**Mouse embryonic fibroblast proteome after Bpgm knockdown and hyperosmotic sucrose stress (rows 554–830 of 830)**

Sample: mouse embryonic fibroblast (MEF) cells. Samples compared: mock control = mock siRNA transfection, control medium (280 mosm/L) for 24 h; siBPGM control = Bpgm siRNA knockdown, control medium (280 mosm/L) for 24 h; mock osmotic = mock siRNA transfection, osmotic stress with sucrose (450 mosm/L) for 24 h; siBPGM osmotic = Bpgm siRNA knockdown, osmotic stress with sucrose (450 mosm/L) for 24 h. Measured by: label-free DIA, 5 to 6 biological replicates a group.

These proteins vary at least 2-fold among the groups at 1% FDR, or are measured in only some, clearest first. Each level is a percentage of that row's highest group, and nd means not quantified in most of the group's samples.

| gene | protein | mock control | siBPGM control | mock osmotic | siBPGM osmotic |
| --- | --- | --- | --- | --- | --- |
| Dtx2 | Probable E3 ubiquitin-protein ligase DTX2 | 43 | 39 | 100 | 83 |
| Ptpn6 | Tyrosine-protein phosphatase non-receptor type 6 | 100 | 81 | nd | 35 |
| Cops8 | COP9 signalosome complex subunit 8 | 100 | 98 | 41 | 50 |
| Phf6 | PHD finger protein 6 | 45 | 44 | 87 | 100 |
| Capns1 | Calpain small subunit 1 | 95 | 100 | 44 | 54 |
| Clip1 | CAP-Gly domain-containing linker protein 1 | 100 | 93 | 54 | 50 |
| Gopc | Golgi-associated PDZ and coiled-coil motif-containing protein | 47 | 51 | 100 | 94 |
| Ube2e1/Ube2e2 | Ubiquitin-conjugating enzyme E2 E1 | 100 | 54 | 36 | 35 |
| Lgals3 | Galectin-3 | 32 | 64 | 100 | 97 |
| Ubr5 | E3 ubiquitin-protein ligase UBR5 | 100 | 100 | 47 | 55 |
| Adgre5 | Adhesion G protein-coupled receptor E5 | 43 | 47 | 100 | 85 |
| Ccdc50 | Coiled-coil domain-containing protein 50 | 97 | 100 | nd | 28 |
| Flcn | Folliculin | 34 | 32 | 70 | 100 |
| Ddah2 | Putative hydrolase DDAH2 | 100 | 72 | 36 | 41 |
| Rhpn2 | Rhophilin-2 | 39 | 53 | 100 | 100 |
| Parp10 | Protein mono-ADP-ribosyltransferase PARP10 | 31 | 100 | 69 | 62 |
| Hsd17b7 | 3-keto-steroid reductase/17-beta-hydroxysteroid dehydrogenase 7 | 46 | 52 | 100 | 99 |
| Aarsd1 | Alanyl-tRNA editing protein Aarsd1 | 92 | 100 | 41 | 51 |
| Gpx1 | Glutathione peroxidase 1 | 100 | 71 | 39 | 39 |
| Ube2j1 | Ubiquitin-conjugating enzyme E2 J1 | 64 | 47 | 100 | 85 |
| Wls | Protein wntless homolog | 75 | 100 | 63 | 27 |
| Atp6v0a1 | V-type proton ATPase 116 kDa subunit a 1 | 99 | 43 | 100 | 49 |
| Smad4 | Mothers against decapentaplegic homolog 4 | 100 | 95 | 70 | 48 |
| Sra1 | Steroid receptor RNA activator 1 | 100 | 75 | 38 | 50 |
| Blvra | Biliverdin reductase A | 100 | 92 | 51 | 50 |
| Ppp1r12b | Protein phosphatase 1 regulatory subunit 12B | 85 | 100 | 44 | 42 |
| Arfgap3 | ADP-ribosylation factor GTPase-activating protein 3 | 100 | 87 | 44 | 49 |
| Tmem131 | Transmembrane protein 131 | 58 | 30 | 100 | 92 |
| Mix23 | Protein MIX23 | 28 | 66 | 89 | 100 |
| Tle3 | Transducin-like enhancer protein 3 | 100 | 74 | 41 | nd |
| Serpina3g | Serine protease inhibitor A3G | 79 | 100 | 40 | 43 |
| Derl1 | Derlin-1 | 43 | 69 | 100 | 89 |
| Bmp1 | Bone morphogenetic protein 1 | 81 | 30 | 100 | 94 |
| Sec16a | Protein transport protein Sec16A | 76 | 100 | 38 | 31 |
| Bles03 | UPF0696 protein C11orf68 homolog | 100 | 80 | 41 | 54 |
| Tubb4b/Tubb5/Tubb2a/… | Tubulin beta-4B chain | 100 | 73 | 40 | 42 |
| Apeh | Acylamino-acid-releasing enzyme | 100 | 94 | 39 | 57 |
| Tab1 | TGF-beta-activated kinase 1 and MAP3K7-binding protein 1 | 92 | 100 | 38 | 67 |
| Pcdhga4 | Protocadherin gamma-A4 | 33 | 33 | 100 | 66 |
| Retreg1 | Reticulophagy regulator 1 | 41 | 51 | 91 | 100 |
| Spty2d1 | Protein SPT2 homolog | 43 | 50 | 100 | 82 |
| Sec14l1 | SEC14-like protein 1 | 51 | 41 | 89 | 100 |
| Srfbp1 | Serum response factor-binding protein 1 | 48 | 46 | 89 | 100 |
| Nudt9 | ADP-ribose pyrophosphatase, mitochondrial | 47 | 55 | 84 | 100 |
| Naa20 | N-alpha-acetyltransferase 20 | 100 | 67 | 27 | 58 |
| Lmbrd2 | G-protein coupled receptor-associated protein LMBRD2 | 38 | 38 | 93 | 100 |
| Shroom3 | Protein Shroom3 | 100 | 83 | 35 | 40 |
| Snf8 | Vacuolar-sorting protein SNF8 | 100 | 80 | 37 | 40 |
| Casp8 | Caspase-8 | 81 | 100 | nd | 39 |
| Srgap2 | SLIT-ROBO Rho GTPase-activating protein 2 | 99 | 100 | 48 | 58 |
| Kbtbd4 | Kelch repeat and BTB domain-containing protein 4 | 29 | 41 | 94 | 100 |
| S100a11 | Protein S100-A11 | 77 | 100 | 53 | 45 |
| Szrd1 | SUZ RNA-binding domain-containing | 53 | 100 | 45 | 27 |
| Limd1 | LIM domain-containing protein 1 | 100 | 91 | 42 | 44 |
| Stk3 | Serine/threonine-protein kinase 3 | 100 | 85 | 43 | 38 |
| Nudcd2 | NudC domain-containing protein 2 | 100 | 81 | 45 | 54 |
| Slbp | Histone RNA hairpin-binding protein | 33 | 41 | 100 | 68 |
| Gins1 | DNA replication complex GINS protein PSF1 | 100 | 92 | 56 | 47 |
| Tnfaip8 | Tumor necrosis factor alpha-induced protein 8 | 100 | 85 | 37 | 43 |
| Tmem63b | Mechanosensitive cation channel TMEM63B | 51 | 43 | 75 | 100 |
| Fam91a1 | Protein FAM91A1 | 100 | 62 | 35 | 36 |
| Cryzl1 | Quinone oxidoreductase-like protein 1 | 99 | 100 | 47 | 53 |
| Babam2 | BRISC and BRCA1-A complex member 2 | 66 | 100 | 52 | 29 |
| Snrpd1 | Small nuclear ribonucleoprotein Sm D1 | 30 | 80 | 100 | 86 |
| Stx3 | Syntaxin-3 | 39 | 41 | 100 | 100 |
| Bdh1 | D-beta-hydroxybutyrate dehydrogenase, mitochondrial | nd | 41 | 95 | 100 |
| Ctsb | Cathepsin B | 50 | 50 | 78 | 100 |
| Col5a2 | Collagen alpha-2(V) chain | 94 | 100 | 50 | 56 |
| Lox | Protein-lysine 6-oxidase | 38 | 53 | 100 | 76 |
| Kif16b | Kinesin-like protein KIF16B | 36 | 70 | 57 | 100 |
| Cope | Coatomer subunit epsilon | 100 | 84 | 48 | 54 |
| Ect2 | Protein ECT2 | 47 | 49 | 100 | 82 |
| Ptk2 | Focal adhesion kinase 1 | 100 | 95 | 53 | 50 |
| Gmppb | Mannose-1-phosphate guanylyltransferase catalytic subunit beta | 100 | 93 | 61 | 43 |
| Gins4 | DNA replication complex GINS protein SLD5 | 97 | 100 | 56 | 32 |
| Arpin | Arpin | 100 | 94 | 47 | 41 |
| Numb | Protein numb homolog | 45 | 43 | 100 | 98 |
| Ppp1r13l | RelA-associated inhibitor | 96 | 100 | 59 | 38 |
| Dnph1 | 5-hydroxymethyl-dUMP N-hydrolase | 100 | 83 | 44 | 58 |
| Hspa2 | Heat shock-related 70 kDa protein 2 | 55 | 46 | 90 | 100 |
| C1qbp | Complement component 1 Q subcomponent-binding protein, mitochondrial | 32 | 64 | 100 | 92 |
| Nr2c2 | Nuclear receptor subfamily 2 group C member 2 | 58 | 30 | 100 | 50 |
| Kiaa1671 | Uncharacterized protein KIAA1671 | 72 | 100 | 42 | nd |
| S100a10 | Protein S100-A10 | 36 | 84 | 85 | 100 |
| Slc4a7 | Sodium bicarbonate cotransporter 3 | 37 | 39 | 73 | 100 |
| Nt5dc3 | 5'-nucleotidase domain-containing protein 3 | 40 | 31 | 100 | 62 |
| Pih1d1 | PIH1 domain-containing protein 1 | 100 | 74 | 51 | 44 |
| Mepce | 7SK snRNA methylphosphate capping enzyme | 45 | 46 | 90 | 100 |
| Septin5 | Septin-5 | 100 | 79 | 42 | 54 |
| Vmp1 | Vacuole membrane protein 1 | 47 | 56 | 100 | 79 |
| Tprn | Taperin | 49 | 43 | 100 | 89 |
| Mnat1 | CDK-activating kinase assembly factor MAT1 | 94 | 100 | 47 | 59 |
| Npc1 | NPC intracellular cholesterol transporter 1 | 64 | 44 | 100 | 86 |
| Lgals1 | Galectin-1 | 81 | 100 | 43 | 63 |
| Afap1l2 | Actin filament-associated protein 1-like 2 | 81 | 100 | 42 | 44 |
| Drap1 | Dr1-associated corepressor | 100 | 86 | 44 | 48 |
| Slc5a6 | Sodium-dependent multivitamin transporter | 33 | 31 | 100 | 81 |
| Agpat5 | 1-acyl-sn-glycerol-3-phosphate acyltransferase epsilon | 35 | 41 | 77 | 100 |
| Tmem109 | Voltage-gated monoatomic cation channel TMEM109 | 47 | 38 | 100 | 67 |
| Cdk4 | Cyclin-dependent kinase 4 | 91 | 100 | 44 | 55 |
| Nelfa | Negative elongation factor A | 96 | 100 | 47 | 47 |
| Fam234a | Protein FAM234A | 54 | 43 | 92 | 100 |
| Pde6d | Retinal rod rhodopsin-sensitive cGMP 3',5'-cyclic phosphodiesterase subunit delta | 84 | 100 | 33 | 45 |
| Tmem14c | Transmembrane protein 14C | 54 | 40 | 100 | 96 |
| Fgd3 | FYVE, RhoGEF and PH domain-containing protein 3 | nd | 31 | nd | 100 |
| Nrdc | Nardilysin | 100 | 85 | 49 | 58 |
| Kif1c/Kif1b | Kinesin-like protein KIF1C | 80 | 100 | 54 | 38 |
| Gab1 | GRB2-associated-binding protein 1 | 52 | 33 | 87 | 100 |
| Impa2 | Inositol monophosphatase 2 | 100 | 73 | 39 | nd |
| Trmt5 | tRNA (guanine(37)-N(1))-methyltransferase | 100 | 82 | 51 | 49 |
| Psme3 | Proteasome activator complex subunit 3 | 100 | 91 | 50 | 50 |
| Helz2 | 3'-5' exoribonuclease HELZ2 | 40 | 63 | 86 | 100 |
| C2cd5 | C2 domain-containing protein 5 | 100 | 31 | nd | nd |
| Bcl7c | B-cell CLL/lymphoma 7 protein family member C | 100 | 82 | 55 | 47 |
| Dck | Deoxycytidine kinase | 85 | 100 | 60 | 39 |
| Fads3 | Fatty acid desaturase 3 | 45 | 76 | 100 | 95 |
| Rpl29 | Large ribosomal subunit protein eL29 | 59 | 100 | 45 | 49 |
| Nxt1 | NTF2-related export protein 1 | nd | 38 | 56 | 100 |
| P2rx7 | P2X purinoceptor 7 | 43 | 53 | 100 | 99 |
| Cdc123 | Translation initiation factor eIF2 assembly protein | 100 | 60 | 35 | 37 |
| Foxk2 | Forkhead box protein K2 | 94 | 100 | nd | 32 |
| Nrde2 | Nuclear exosome regulator NRDE2 | 48 | 45 | 100 | 95 |
| Nde1 | Nuclear distribution protein nudE homolog 1 | 91 | 100 | nd | 32 |
| Sgo2a | Shugoshin 2A | 40 | 33 | 92 | 100 |
| Abcg2 | Broad substrate specificity ATP-binding cassette transporter ABCG2 | 44 | 47 | 95 | 100 |
| Ndufs6 | NADH dehydrogenase [ubiquinone] iron-sulfur protein 6, mitochondrial | 81 | 42 | 90 | 100 |
| Zbtb20 | Zinc finger and BTB domain-containing protein 20 | 43 | 39 | 100 | 82 |
| Itgb3 | Integrin beta-3 | 81 | 100 | 59 | 49 |
| Dnajb4 | DnaJ homolog subfamily B member 4 | 58 | 46 | 88 | 100 |
| Wasf2 | Actin-binding protein WASF2 | 85 | 100 | 62 | 45 |
| Slfn9 | Schlafen family member 9 | 83 | 100 | 42 | 49 |
| Nipsnap3b | Protein NipSnap homolog 3B | 38 | 55 | 84 | 100 |
| Ephb3 | Ephrin type-B receptor 3 | 62 | 48 | 100 | 93 |
| Usp4 | Ubiquitin carboxyl-terminal hydrolase 4 | 100 | 58 | nd | 40 |
| Mtpn | Myotrophin | 100 | 90 | 39 | nd |
| Hmga1 | High mobility group protein HMG-I/HMG-Y | 62 | 49 | 97 | 100 |
| Ifi211/Ifi204 | Interferon-activable protein 211 | 69 | 100 | 55 | 47 |
| Vwa5a | von Willebrand factor A domain-containing protein 5A | 76 | 100 | 49 | 51 |
| Qtrt1 | Queuine tRNA-ribosyltransferase catalytic subunit 1 | 100 | 38 | nd | nd |
| Wdr59 | GATOR2 complex protein WDR59 | 100 | 82 | 83 | 35 |
| Alcam | CD166 antigen | 40 | 61 | 100 | 79 |
| Mphosph8 | M-phase phosphoprotein 8 | 63 | 41 | 96 | 100 |
| Prpsap1 | Phosphoribosyl pyrophosphate synthase-associated protein 1 | 100 | 67 | 47 | 42 |
| Camk1 | Calcium/calmodulin-dependent protein kinase type 1 | 100 | 89 | 43 | 57 |
| Ccnl1 | Cyclin-L1 | nd | 35 | 100 | 84 |
| Htt | Huntingtin | 70 | 100 | 43 | 51 |
| Gtf2h1 | General transcription factor IIH subunit 1 | 47 | 41 | 77 | 100 |
| Slc16a3 | Monocarboxylate transporter 4 | 46 | 52 | 74 | 100 |
| Ppp4c | Serine/threonine-protein phosphatase 4 catalytic subunit | 100 | 85 | 60 | 49 |
| Tmem11 | Transmembrane protein 11, mitochondrial | 55 | 44 | 100 | 84 |
| Ncoa3 | Nuclear receptor coactivator 3 | 100 | 80 | nd | 47 |
| Lypla1 | Acyl-protein thioesterase 1 | 100 | 82 | 42 | 54 |
| Topors | E3 ubiquitin-protein ligase Topors | 47 | 53 | 80 | 100 |
| Adprh | ADP-ribosylhydrolase ARH1 | 98 | 100 | 38 | 39 |
| Lamtor5 | Ragulator complex protein LAMTOR5 | nd | 100 | 37 | 67 |
| Nmi | N-myc-interactor | 53 | 100 | 46 | 52 |
| Syngr3 | Synaptogyrin-3 | 48 | 51 | 100 | 89 |
| Gemin6 | Gem-associated protein 6 | 84 | 100 | 44 | 58 |
| Anapc7 | Anaphase-promoting complex subunit 7 | 57 | 50 | 88 | 100 |
| Tmem41b | Transmembrane protein 41B | 39 | 43 | 72 | 100 |
| Ppp2r5b | Serine/threonine-protein phosphatase 2A 56 kDa regulatory subunit beta isoform | 48 | 100 | nd | nd |
| Arap1 | Arf-GAP with Rho-GAP domain, ANK repeat and PH domain-containing protein 1 | 100 | 87 | 53 | 49 |
| Rpl10a | Large ribosomal subunit protein uL1 | 49 | 100 | 93 | 100 |
| DSCC1 | Sister chromatid cohesion protein DCC1 | 100 | 93 | 40 | 71 |
| Ltv1 | Protein LTV1 homolog | 99 | 100 | 65 | 48 |
| Uprt | Uracil phosphoribosyltransferase homolog | 96 | 100 | 37 | 56 |
| Mras | Ras-related protein M-Ras | 39 | 47 | 100 | 62 |
| Mrps14 | Small ribosomal subunit protein uS14m | 100 | 50 | 70 | 63 |
| Csnk2b | Casein kinase II subunit beta | 100 | 92 | 44 | 48 |
| Ahsa2 | Activator of 90 kDa heat shock protein ATPase homolog 2 | 99 | 100 | 45 | 48 |
| Crb2 | Protein crumbs homolog 2 | 100 | 96 | 51 | 45 |
| Znf771 | Zinc finger protein 771 | 100 | 84 | 36 | 78 |
| Timeless | Protein timeless homolog | 90 | 100 | 44 | 45 |
| Myadm | Myeloid-associated differentiation marker | 44 | 77 | 90 | 100 |
| Ado | 2-aminoethanethiol dioxygenase | 100 | 77 | nd | 37 |
| Kmt5b | Histone-lysine N-methyltransferase KMT5B | 40 | 40 | 100 | 83 |
| Kptn | KICSTOR complex protein kaptin | 95 | 100 | nd | 44 |
| Dnaaf5 | Dynein axonemal assembly factor 5 | 95 | 100 | 44 | 54 |
| Elp4 | Elongator complex protein 4 | 84 | 100 | 52 | 45 |
| Lrrc8a | Volume-regulated anion channel subunit LRRC8A | 61 | 47 | 99 | 100 |
| Keap1 | Kelch-like ECH-associated protein 1 | 50 | 47 | 98 | 100 |
| Slco2a1 | Solute carrier organic anion transporter family member 2A1 | 91 | 42 | 92 | 100 |
| Arvcf | Splicing regulator ARVCF | 100 | 70 | 56 | 47 |
| Vti1a | Vesicle transport through interaction with t-SNAREs homolog 1A | 53 | 40 | 84 | 100 |
| Steap1 | STEAP1 protein | 42 | 54 | 98 | 100 |
| Setd1a | Histone-lysine N-methyltransferase SETD1A | 51 | 49 | 100 | 93 |
| Dcbld2 | Discoidin, CUB and LCCL domain-containing protein 2 | 56 | 44 | 100 | 94 |
| Tusc3 | Dolichyl-diphosphooligosaccharide--protein glycosyltransferase subunit TUSC3 | 43 | 43 | 100 | 64 |
| Rassf1 | Ras association domain-containing protein 1 | 55 | 46 | 85 | 100 |
| Apip | Methylthioribulose-1-phosphate dehydratase | 100 | 97 | 40 | 45 |
| Rpl35 | Large ribosomal subunit protein uL29 | 44 | 100 | 78 | 79 |
| Kansl2 | KAT8 regulatory NSL complex subunit 2 | 47 | 48 | 100 | 82 |
| Llgl2 | LLGL scribble cell polarity complex component 2 | 42 | 55 | 85 | 100 |
| Arpc1a | Actin-related protein 2/3 complex subunit 1A | 41 | 78 | 73 | 100 |
| Map2k2 | Dual specificity mitogen-activated protein kinase kinase 2 | 66 | 100 | 41 | 59 |
| Prkar2a | cAMP-dependent protein kinase type II-alpha regulatory subunit | 69 | 100 | 49 | 69 |
| Acsl1 | Long-chain-fatty-acid--CoA ligase 1 | 47 | 56 | 97 | 100 |
| Slc7a6 | Y+L amino acid transporter 2 | 61 | 47 | 96 | 100 |
| Tubb3 | Tubulin beta-3 chain | 89 | 100 | 43 | 59 |
| Tars3 | Threonine--tRNA ligase 2, cytoplasmic | 100 | 89 | 46 | 66 |
| Romo1 | Reactive oxygen species modulator 1 | 100 | 96 | 39 | 65 |
| Trmt1 | tRNA (guanine(26)-N(2))-dimethyltransferase | 95 | 100 | 57 | 46 |
| Gfpt2 | Glutamine--fructose-6-phosphate aminotransferase [isomerizing] 2 | 43 | 62 | 100 | 90 |
| Gclc | Glutamate--cysteine ligase catalytic subunit | 66 | 46 | 85 | 100 |
| Cnot2 | CCR4-NOT transcription complex subunit 2 | 99 | 100 | 57 | 49 |
| Ybx1 | Y-box-binding protein 1 | 100 | 69 | 50 | 58 |
| Rpia | Ribose-5-phosphate isomerase | 100 | 71 | 45 | 43 |
| Tamm41 | Phosphatidate cytidylyltransferase, mitochondrial | 48 | 82 | 100 | 97 |
| Paip1 | Polyadenylate-binding protein-interacting protein 1 | 100 | 73 | 47 | 44 |
| Atn1 | Atrophin-1 | 100 | 97 | 42 | 43 |
| Bag1 | BAG family molecular chaperone regulator 1 | 80 | 100 | 40 | 64 |
| Ubr2 | E3 ubiquitin-protein ligase UBR2 | 87 | 100 | 47 | 54 |
| Abi2 | Abl interactor 2 | 94 | 100 | 70 | 46 |
| Atp7a | Copper-transporting ATPase 1 | 50 | 45 | 94 | 100 |
| Nt5c3b | 7-methylguanosine phosphate-specific 5'-nucleotidase | 99 | 100 | nd | 44 |
| Mark3 | MAP/microtubule affinity-regulating kinase 3 | 100 | 98 | 49 | 50 |
| Zranb2 | Zinc finger Ran-binding domain-containing protein 2 | 100 | 99 | 48 | 53 |
| Cisd2 | CDGSH iron-sulfur domain-containing protein 2 | 49 | 56 | 100 | 87 |
| Acbd5 | Acyl-CoA-binding domain-containing protein 5 | 44 | 54 | 100 | 77 |
| Haus7 | HAUS augmin-like complex subunit 7 | 100 | 94 | nd | 47 |
| Bacc1 | BPTF-associated chromatin complex component 1 | 82 | 100 | 47 | 48 |
| Naga | Alpha-N-acetylgalactosaminidase | 100 | 85 | 55 | 47 |
| Micu1 | Calcium uptake protein 1, mitochondrial | 53 | 47 | 100 | 89 |
| Bckdk | Branched-chain alpha-ketoacid dehydrogenase kinase | 84 | 100 | 51 | 45 |
| Hspb1 | Heat shock protein beta-1 | 48 | 100 | 75 | 76 |
| Lrch4 | Leucine-rich repeat and calponin homology domain-containing protein 4 | 51 | 44 | 100 | 99 |
| Mrtfb | Myocardin-related transcription factor B | 88 | 100 | 56 | 44 |
| Tnrc6a | Trinucleotide repeat-containing gene 6A protein | 100 | 94 | 45 | 61 |
| Aif1l | Allograft inflammatory factor 1-like | 60 | 100 | 49 | 56 |
| Czib | CXXC motif containing zinc binding protein | 100 | 77 | 47 | 44 |
| Met | Hepatocyte growth factor receptor | 71 | 47 | 100 | 74 |
| Cadm1 | Cell adhesion molecule 1 | 52 | 47 | 81 | 100 |
| Actr10 | Actin-related protein 10 | 100 | 71 | 44 | 62 |
| Sort1 | Sortilin | 47 | 64 | 86 | 100 |
| Slc15a4 | Solute carrier family 15 member 4 | 51 | 45 | 100 | 80 |
| Ube2q1 | Ubiquitin-conjugating enzyme E2 Q1 | 100 | 63 | 46 | 68 |
| Skt | Sickle tail protein | 100 | 97 | 69 | 48 |
| Cox5a | Cytochrome c oxidase subunit 5A, mitochondrial | 63 | 45 | 100 | 70 |
| Smap1 | Stromal membrane-associated protein 1 | 83 | 100 | 49 | 63 |
| Gm2a | Ganglioside GM2 activator | 56 | 46 | 89 | 100 |
| Mospd2 | Motile sperm domain-containing protein 2 | 44 | 49 | 92 | 100 |
| Toe1 | Target of EGR1 protein 1 | 100 | 77 | 50 | 84 |
| Elob | Elongin-B | 94 | 100 | 49 | 72 |
| Mink1 | Misshapen-like kinase 1 | 45 | 71 | 100 | 88 |
| Ppm1a | Protein phosphatase 1A | 91 | 100 | 54 | 45 |
| Crk | Adapter molecule crk | 100 | 75 | 50 | 53 |
| Plbd2 | Putative phospholipase B-like 2 | 49 | 65 | 100 | 100 |
| Mrpl34 | Large ribosomal subunit protein bL34m | 80 | 100 | 78 | 49 |
| Ncaph2 | Condensin-2 complex subunit H2 | 94 | 100 | 47 | 59 |
| Coro7 | Coronin-7 | 100 | 91 | 50 | 47 |
| Cops7b | COP9 signalosome complex subunit 7b | 100 | 55 | 46 | 53 |
| Elp2 | Elongator complex protein 2 | 100 | 87 | 59 | 45 |
| Ppp1r12c | Protein phosphatase 1 regulatory subunit 12C | 100 | 80 | 47 | 54 |
| Fignl1 | Fidgetin-like protein 1 | 66 | 100 | 47 | 72 |
| Edem3 | ER degradation-enhancing alpha-mannosidase-like protein 3 | 48 | 47 | 98 | 100 |
| Rigi | Antiviral innate immune response receptor RIG-I | 75 | 100 | 46 | 56 |
| Dipk2a | Divergent protein kinase domain 2A | 52 | 48 | 89 | 100 |
| Lamtor3 | Ragulator complex protein LAMTOR3 | 46 | 90 | 94 | 100 |
| Clp1 | Polyribonucleotide 5'-hydroxyl-kinase Clp1 | 48 | 55 | 71 | 100 |
| Gmip | GEM-interacting protein | 100 | 94 | 58 | 49 |
| Elf2 | ETS-related transcription factor Elf-2 | 92 | 100 | 67 | 50 |
| Galnt10 | Polypeptide N-acetylgalactosaminyltransferase 10 | 67 | 50 | 100 | 93 |
| Vps33a | Vacuolar protein sorting-associated protein 33A | 61 | 48 | 100 | 83 |
| Tnip1 | TNFAIP3-interacting protein 1 | 49 | 68 | 92 | 100 |
| Mxra7 | Matrix-remodeling-associated protein 7 | 100 | 88 | 47 | 51 |
| Cnot6 | CCR4-NOT transcription complex subunit 6 | 100 | 100 | 58 | 49 |
| N4bp1 | NEDD4-binding protein 1 | 98 | 100 | 49 | nd |
| Emc6 | ER membrane protein complex subunit 6 | 100 | 68 | 95 | 48 |
| Cbx6 | Chromobox protein homolog 6 | 100 | 81 | 49 | 54 |
| Scaf4 | SR-related and CTD-associated factor 4 | 64 | 48 | 74 | 100 |
| Nkrf | NF-kappa-B-repressing factor | 49 | 61 | 78 | 100 |
| Unc5b | Netrin receptor UNC5B | nd | 50 | 83 | 100 |
| Loxl4 | Lysyl oxidase homolog 4 | nd | nd | 100 | 73 |
| Rad51ap1 | RAD51-associated protein 1 | 100 | 73 | nd | nd |
| Adamts1 | A disintegrin and metalloproteinase with thrombospondin motifs 1 | nd | nd | 96 | 100 |
| Slc5a3 | Sodium/myo-inositol cotransporter | nd | nd | 96 | 100 |
| Ndfip2 | NEDD4 family-interacting protein 2 | nd | nd | 100 | 97 |